Proteome of Synechococcus sp. WH8109 across infection by cyanophage S-TIP37 with or without its nblA gene (1 to 153 of 613)

Cultures of the marine picocyanobacterium Synechococcus sp. WH8109 were infected with the T7-like cyanophage S-TIP37, either wild type or a mutant lacking the phage nblA gene, and whole cells were sampled at five successive points after infection. In cyanobacteria, NblA triggers proteolytic breakdown of the phycobilisome, the large light-harvesting antenna, under nutrient stress. Phages carrying their own copy are thought to use it to reprogram host photosynthesis. Levels include both host and phage-encoded proteins.

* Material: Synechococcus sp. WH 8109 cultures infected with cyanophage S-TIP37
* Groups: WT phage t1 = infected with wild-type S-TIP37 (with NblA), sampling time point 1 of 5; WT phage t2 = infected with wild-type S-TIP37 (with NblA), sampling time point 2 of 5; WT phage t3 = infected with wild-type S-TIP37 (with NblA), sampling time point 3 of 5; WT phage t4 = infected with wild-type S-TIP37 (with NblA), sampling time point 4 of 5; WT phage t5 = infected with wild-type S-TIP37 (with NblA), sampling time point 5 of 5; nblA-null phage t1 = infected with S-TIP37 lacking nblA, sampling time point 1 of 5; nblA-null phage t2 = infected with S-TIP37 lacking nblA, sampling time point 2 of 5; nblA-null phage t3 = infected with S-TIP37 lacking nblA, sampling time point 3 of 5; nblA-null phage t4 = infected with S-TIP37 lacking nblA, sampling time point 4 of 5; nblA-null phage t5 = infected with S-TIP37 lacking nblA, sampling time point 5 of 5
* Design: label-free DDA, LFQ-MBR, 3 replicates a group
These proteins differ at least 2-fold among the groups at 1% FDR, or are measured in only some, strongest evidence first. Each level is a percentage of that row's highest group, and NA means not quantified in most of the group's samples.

gene	accession	protein	WT phage t1	WT phage t2	WT phage t3	WT phage t4	WT phage t5	nblA-null phage t1	nblA-null phage t2	nblA-null phage t3	nblA-null phage t4	nblA-null phage t5
STIP37_38	A0A345AYB8	Internal core protein	3	9	40	72	100	3	17	26	25	20
hli	A0A345AYA7	High light inducible protein	<1	13	34	55	100	2	17	33	29	23
STIP37_40	A0A345AYC0	Major tropism determinant N-terminal domain-containing protein	3	6	38	78	100	4	14	22	20	16
STIP37_47	A0A345AYC6	Uncharacterized protein	NA	1	19	58	100	NA	3	6	6	4
STIP37_36	A0A345AYB6	Internal virion protein	4	7	31	62	100	3	14	20	17	14
STIP37_23	A0A345AYA4	WH2 domain-containing protein	1	14	45	68	100	3	25	31	24	23
STIP37_44	A0A345AYC4	Uncharacterized protein	NA	2	18	47	100	NA	4	7	7	5
STIP37_37	A0A345AYB7	Internal virion protein	5	17	48	71	100	4	26	36	32	26
STIP37_52	A0A345AYD0	Neck protein	2	5	37	72	100	3	12	19	18	12
STIP37_21	A0A345AYA2	Uncharacterized protein	4	54	77	91	80	10	71	100	94	83
pcbD	W0GTA2	Chlorophyll a/b binding light harvesting protein PcbD	2	2	22	50	100	2	9	16	13	11
STIP37_31	A0A345AYB1	Uncharacterized protein	4	46	70	73	49	8	87	100	96	72
STIP37_18	A0A345AY99	Exonuclease	5	59	87	74	73	11	88	99	100	97
STIP37_51	A0A345AYC9	Uncharacterized protein	3	9	85	100	81	2	14	34	29	18
thyX	A0A345AYD3	Thymidylate synthase	4	52	76	74	81	8	77	86	100	86
STIP37_34	A0A345AYB4	Tail tubular protein B	3	10	20	43	100	4	17	21	23	17
STIP37_27	A0A345AYD8	DUF6321 domain-containing protein	4	13	46	58	100	4	23	30	26	22
STIP37_42	A0A345AYC2	2OG-Fe(II) oxygenase superfamily protein	NA	3	28	65	100	NA	10	16	16	13
STIP37_24	A0A345AYA5	Head to tail connector	4	24	35	58	100	6	29	37	37	34
STIP37_39	A0A345AYB9	Tail fiber-like protein	4	7	21	49	100	6	11	17	15	12
STIP37_14	A0A345AY95	Endonuclease	5	48	83	84	87	11	78	100	100	88
Syncc8109_1713	W0GZS8	PDZ/DHR/GLGF protein	7	7	28	57	100	6	13	17	18	15
STIP37_28	A0A345AYA8	Uncharacterized protein	6	29	79	78	100	6	41	58	46	38
yidC	W0GWT2	Putative inner membrane protein	4	4	30	61	100	2	11	18	16	14
Syncc8109_0041	W0GQT5	Tetratricopeptide repeat family protein	5	2	18	48	100	6	11	18	15	11
Syncc8109_0308	W0GRF8	Protein family PM-3	100	32	27	22	3	63	15	9	5	3
STIP37_53	A0A345AYD1	Uncharacterized protein	3	5	40	71	100	3	10	21	16	11
STIP37_33	A0A345AYB3	Tail tubular protein A	3	16	20	56	100	6	23	26	30	22
Syncc8109_1173	W0GX06	ABC transporter, substrate binding protein, possibly Mn	5	6	27	52	100	6	14	20	18	16
secD	W0GUE0	Protein translocase subunit SecD	3	4	25	49	100	2	8	16	13	13
STIP37_22	A0A345AYA3	Uncharacterized protein	2	77	88	67	49	9	87	100	96	84
STIP37_32	A0A345AYB2	Capsid protein	8	9	27	52	100	8	14	21	19	15
STIP37_16	A0A345AY97	Primase/helicase	10	63	92	94	98	20	89	100	98	90
Syncc8109_2258	W0H1A9	CNNM transmembrane domain-containing protein	<1	NA	22	45	100	1	7	11	11	7
mdlB	W0GW92		2	2	22	40	100	2	8	16	14	11
Syncc8109_2354	W0H0B8		3	2	20	51	100	4	10	15	13	12
Syncc8109_0582	W0GWM1	DUF4278 domain-containing protein	100	28	29	30	8	72	20	21	20	19
Syncc8109_0092	W0GV71	Putative multidrug efflux ABC transporter	4	6	19	43	100	7	12	16	14	14
Syncc8109_1692	W0GZQ7	Phosphate-starvation-induced PsiE-like protein	5	5	23	45	100	4	11	19	16	14
Syncc8109_2725	W0H2F2	Formate and nitrite transporter	4	6	38	54	100	4	15	21	18	16
Syncc8109_1542	W0GUJ1	Phosphate-binding protein	6	8	26	54	100	7	14	21	21	16
Syncc8109_2025	W0GZF3	Metal dependent phosphohydrolase	3	3	19	48	100	4	8	12	12	12
psbC	W0H0U0	Photosystem II CP43 reaction center protein	4	4	23	42	100	5	9	15	13	13
STIP37_13	A0A345AY94	SsDNA binding protein	9	71	72	55	55	18	96	98	98	100
Syncc8109_1394	W0GU64	Phosphonate-binding periplasmic protein	9	10	33	58	100	8	16	24	25	20
Syncc8109_1329	W0GXH5	LptC-related/ lipopolysaccharide assembly protein	3	5	21	48	100	6	10	16	14	14
mgtE	W0GV86	Magnesium transporter MgtE	NA	100	<1	<1	<1	NA	NA	NA	NA	NA
Syncc8109_0570	W0GS47	Lipoprotein	7	7	24	44	100	9	16	24	19	17
ftsH	W0GYW1	ATP-dependent zinc metalloprotease FtsH	8	8	26	52	100	7	14	20	17	19
hisJ	W0GXF2	Extracellular solute-binding protein, family 3	6	6	27	51	100	9	15	21	20	18
psaA	W0GRE3	Photosystem I P700 chlorophyll a apoprotein A1	5	5	24	51	100	5	13	18	16	17
Syncc8109_0131	W0GVH4	Twin-arginine translocation pathway signal	4	4	20	47	100	5	9	14	13	10
STIP37_25	A0A345AYA6	Capsid assembly protein	7	76	76	87	86	14	93	95	100	92
STIP37_17A	A0A345AY98	DNA polymerase 3'-5' exonuclease region	10	71	76	83	97	28	99	84	100	86
Syncc8109_2394	W0H1J7	Putative sodium/sulfate transporter, DASS family	NA	5	30	52	100	NA	13	20	19	17
Syncc8109_1717	W0GYI9		5	4	26	53	100	4	11	20	16	14
Syncc8109_0009	W0GQH5	Uncharacterized protein	6	5	26	46	100	6	12	20	18	16
Syncc8109_2093	W0H0Q4	Peptidyl-prolyl cis-trans isomerase	8	8	30	56	100	7	15	22	22	20
psbP	W0GXR6	Putative photosystem II oxygen-evolving complex 23K protein PsbP	6	5	26	53	100	5	11	22	19	16
nrd	A0A345AYA1	Ribonucleotide reductase class II	11	81	53	81	100	24	89	87	90	92
Syncc8109_1443	W0GUB9	Putative permease	NA	3	22	39	100	NA	9	15	12	13
STIP37_29	A0A345AYA9	DUF680 domain-containing protein	5	22	28	43	100	3	21	27	23	25
Syncc8109_1239	W0GTU6	Putative ABC transporter	9	8	23	46	100	5	11	14	12	14
Syncc8109_0267	W0GUJ6	Polynucleotidyl transferase	9	9	22	49	100	9	14	17	16	16
Syncc8109_2490	W0GX11	Heavy metal translocating P-type ATPase	NA	5	21	47	100	2	7	14	10	12
Syncc8109_2511	W0H0R1	Lipopolysaccharide assembly protein A domain-containing protein	6	4	24	47	100	5	11	19	15	16
Syncc8109_2350	W0H1J5	Ycf66-like protein	8	10	26	45	100	8	14	23	18	17
ftsH2	W0GRB0	ATP-dependent zinc metalloprotease FtsH	12	15	37	60	100	12	24	30	28	27
Syncc8109_0656	W0GWV3	Translation initiation factor IF-2	9	8	28	51	100	10	17	22	22	16
pntB	W0GVT0	NAD(P) transhydrogenase subunit beta	5	10	44	57	100	5	16	30	24	21
Syncc8109_0230	W0GR91	CNNM transmembrane domain-containing protein	4	4	20	39	100	4	11	19	18	20
psbB	W0GV42	Photosystem II CP47 reaction center protein	5	5	28	54	100	5	11	17	14	12
Syncc8109_2384	W0H1I9	Secretion protein HlyD	6	10	32	60	100	10	18	23	21	19
STIP37_43	A0A345AYC3	DUF7936 domain-containing protein	NA	10	49	100	81	NA	17	31	28	20
Syncc8109_1407	W0GU92	Molecular chaperone DnaJ	5	5	26	51	100	7	17	23	22	15
psaB	W0GW37	Photosystem I P700 chlorophyll a apoprotein A2	7	8	35	65	100	7	20	24	25	20
Syncc8109_0688	W0GSF8	DUF3067 domain-containing protein	<1	NA	NA	NA	NA	NA	NA	84	100	NA
STIP37_49	A0A345AYC8	Gp49	NA	10	67	100	63	NA	29	41	36	25
desC	W0GXM7	Stearoyl-CoA 9-desaturase	3	4	22	41	100	6	15	19	17	10
Syncc8109_1970	W0H0H9	Peptidase M50 domain-containing protein	5	NA	23	47	100	NA	9	16	13	11
psbO	W0GUM7	Photosystem II extrinsic protein O	11	13	40	73	100	12	25	36	32	27
psb27	W0GSK8	Photosystem II lipoprotein Psb27	10	9	31	54	100	9	17	24	19	17
Syncc8109_1905	W0GVM5	peptidoglycan glycosyltransferase	20	21	39	61	100	19	25	31	31	28
Syncc8109_1697	W0GZR2	Transcriptional regulator AbrB	100	41	43	49	10	60	28	25	24	27
STIP37_17B	A0A345AYD5	DNA-directed DNA polymerase	13	61	87	92	100	16	40	47	43	38
ndhG	W0GX40	NADH-quinone oxidoreductase subunit J	NA	NA	27	51	100	5	12	22	21	20
Syncc8109_2308	W0H1C5	Band 7 protein	13	17	27	54	100	14	19	21	20	24
psbH	W0GUJ2	Photosystem II reaction center protein H	13	7	33	59	100	9	14	21	16	21
petB	W0GRX9	Cytochrome b6	8	8	53	74	100	6	10	33	24	19
Syncc8109_1666	W0GYD1	Translocation and assembly module TamB-like protein	16	15	28	59	100	16	18	23	23	22
psbA1	D0CI64	Photosystem II protein D1	11	10	29	47	100	9	12	19	22	19
Syncc8109_2064	W0GZI2	Secretion protein HlyD	19	22	38	61	100	17	29	33	31	30
Syncc8109_2477	W0GX72	Dolichyl-phosphate-mannose-protein mannosyltransferase	3	NA	28	63	100	NA	8	14	9	10
ftsH1	W0GYE3	ATP-dependent zinc metalloprotease FtsH	13	14	34	64	100	12	24	28	27	28
Syncc8109_0784	W0GX63	Proline-rich region	21	26	43	64	100	18	26	33	32	31
Syncc8109_1891	W0H0A9	Undecaprenyl-phosphate galactosephosphotransferase	6	6	21	38	100	3	9	10	11	12
Syncc8109_0875	W0GSV1	Putative sulfate transporter	8	10	33	45	100	5	10	21	15	14
urtA1	W0GXU0	Putative urea ABC transporter, urea binding protein	9	12	32	50	100	8	18	25	24	21
Syncc8109_1430	W0GU90	Chemotaxis protein	14	18	39	57	100	13	25	37	33	30
Syncc8109_0345	W0GUR2	Glycosyl transferase, family 2	7	4	20	57	100	6	11	14	12	14
Syncc8109_0053	W0GTX2	Uncharacterized protein	15	19	36	56	100	16	26	33	32	28
STIP37_54	A0A345AYD2	Terminase, large subunit	NA	9	46	100	87	NA	14	24	26	20
ycf48	W0GVQ8	Photosystem II assembly lipoprotein Ycf48	11	10	41	78	100	11	21	30	28	21
Syncc8109_2506	W0H0Q7	DUF3172 domain-containing protein	13	15	35	61	100	14	23	35	32	27
Syncc8109_1522	W0GXZ3	Lipoprotein	5	4	31	52	100	NA	7	14	16	10
Syncc8109_1699	W0GZP8	DUF3007 family protein	7	NA	20	53	100	9	15	20	20	16
Syncc8109_0985	W0GXQ4	Putative Na+/H+ antiporter, CPA2 family	9	14	24	58	100	6	12	16	19	17
Syncc8109_0883	W0GSV4	SpoVT-AbrB domain-containing protein	100	42	38	42	28	82	27	25	23	28
Syncc8109_1704	W0GV26	Putative sulfate transporter	8	11	38	69	100	10	18	25	23	24
Syncc8109_2222	W0H164	Nif11 domain-containing protein	100	26	13	20	11	91	20	10	9	7
mscS	W0GXA8	Small mechanosensitive ion channel, MscS family	NA	NA	17	39	100	36	6	10	10	8
petD	W0GWJ0	Cytochrome b6-f complex subunit 4	9	7	27	43	100	8	16	22	21	17
Syncc8109_0175	W0GUC3	Glycosyl transferase family 1 domain-containing protein	7	9	21	48	100	10	18	17	17	17
Syncc8109_1449	W0GYZ6	Putative carboxypeptidase	14	15	31	56	100	13	19	27	25	23
arsR	W0GXC4	Putative transcriptional regulator, ArsR family	4	3	NA	NA	100	3	NA	NA	NA	3
Syncc8109_2476	W0H1U4	Putative glycosyl transferase	NA	7	22	45	100	7	NA	17	10	15
Syncc8109_0562	W0GWK3		21	25	40	64	100	22	30	37	34	34
Syncc8109_1124	W0GTI7	SpoVT-AbrB domain-containing protein	100	40	36	41	24	89	28	25	25	28
Syncc8109_0574	W0GWM5	Band 7 protein	18	20	31	53	100	15	22	24	20	17
Syncc8109_1886	W0H0A3	Nucleotide binding protein, PINc	13	12	31	51	100	11	18	27	23	23
Syncc8109_2587	W0H250	Putative kinase	20	21	36	53	100	17	25	32	26	27
STIP37_19	A0A345AYA0	Phosphoribosyl-ATP pyrophosphohydrolase	14	100	57	39	51	34	71	66	77	63
gp1.7	STIP37_GP17	CURATED: Nucleotide kinase gp1.7	14	66	79	63	100	NA	NA	NA	NA	NA
Syncc8109_1015	W0GXT3	Cell envelope-related function transcriptional attenuator common domain protein	21	24	41	66	100	22	27	39	37	34
Syncc8109_2351	W0GWX1	Tol biopolymer transporter periplasmic protein	9	6	20	39	100	4	6	11	12	12
Syncc8109_0097	W0GV74	Putative glycosyltransferase	17	21	33	50	100	17	20	27	25	24
Syncc8109_0200	W0GR32		21	24	37	61	100	22	30	36	37	35
Syncc8109_1459	W0GZ06	Putative glycosyltransferase	13	16	22	49	100	12	19	21	15	22
Syncc8109_1332	W0GYM6	TPM domain-containing protein	19	21	35	55	100	23	29	33	26	25
Syncc8109_2425	W0H1L7	Putative RND family outer membrane efflux protein	24	27	46	67	100	22	29	35	34	31
Syncc8109_1355	W0GXJ6	Lipopolysaccharide assembly protein A domain-containing protein	13	15	22	46	100	14	18	18	14	21
Syncc8109_0257	W0GUI8	Pentapeptide repeat protein	13	10	26	55	100	9	12	19	19	13
Syncc8109_2173	W0GZS5	Band 7 protein	24	28	45	66	100	23	29	29	33	33
plsC	W0H1W3	1-acyl-sn-glycerol-3-phosphate acyltransferase	23	25	50	76	100	24	33	40	38	37
Syncc8109_0201	W0GVS2	Putative ABC transporter	16	18	33	65	100	13	21	24	26	21
Syncc8109_2307	W0GWT4	Band 7 protein	19	22	28	54	100	19	24	26	22	25
Syncc8109_2475	W0H0N2	Glycosyltransferase RgtA/B/C/D-like domain-containing protein	5	10	31	52	100	NA	NA	NA	NA	NA
Syncc8109_2661	W0GXH8	RNA polymerase sigma factor	100	35	35	40	23	82	24	23	22	24
psbD1	D0CH11	Photosystem II D2 protein	14	10	40	59	100	16	19	26	23	22
secF	W0GZ40	Protein-export membrane protein SecF	NA	NA	40	54	100	NA	14	19	13	10
STIP37_12	A0A345AY93	DNA-directed RNA polymerase	17	57	77	87	100	25	79	85	85	68
Syncc8109_0275	W0GVX9	Putative soluble lytic transglycosylase	23	22	38	70	100	21	26	35	35	33
Syncc8109_1673	W0GUZ5	NAD-dependent epimerase/dehydratase domain-containing protein	15	18	29	52	100	20	23	26	26	29
Syncc8109_1218	W0GX75	TPM domain-containing protein	12	15	27	56	100	10	15	17	13	16
Syncc8109_1836	W0GYY2	DUF1517 domain-containing protein	16	17	29	54	100	14	18	22	22	23
Syncc8109_2185	W0H126	Glycerol dehydrogenase	8	8	20	51	100	4	7	12	9	15
Syncc8109_2352	W0H1G2	Lipoprotein	7	5	25	52	77	2	100	13	11	11
nblA	STIP37_NBLA	CURATED: Phycobilisome degradation protein NblA	13	73	94	99	100	NA	NA	NA	NA	NA
Syncc8109_0391	W0GRN9	DUF2839 domain-containing protein	26	36	49	69	100	19	30	39	36	35
Syncc8109_0808	W0GW49	F420-0:Gamma-glutamyl ligase	19	19	32	60	100	21	25	26	28	28
cad	W0GT76	Arginine decarboxylase	22	19	41	73	100	20	30	33	33	32
Syncc8109_1290	W0GTY6	Uncharacterized protein	30	32	51	79	100	25	31	33	36	37
fadD	W0H0R3	Putative long-chain-fatty-acid--CoA ligase	27	27	42	68	100	27	34	39	38	34

Phage structural proteins, including internal core and virion proteins, tail tubular proteins, the neck protein and the head-to-tail connector, climb steadily to a maximum at the last wild-type sampling point, while phage enzymes such as the exonuclease, endonuclease and thymidylate synthase rise earlier and level off by the middle time points with either phage. At the later points the structural proteins stay lower with the nblA-null phage than with wild type, several-fold so at the last point. The absolute times of the five sampling points are not stated.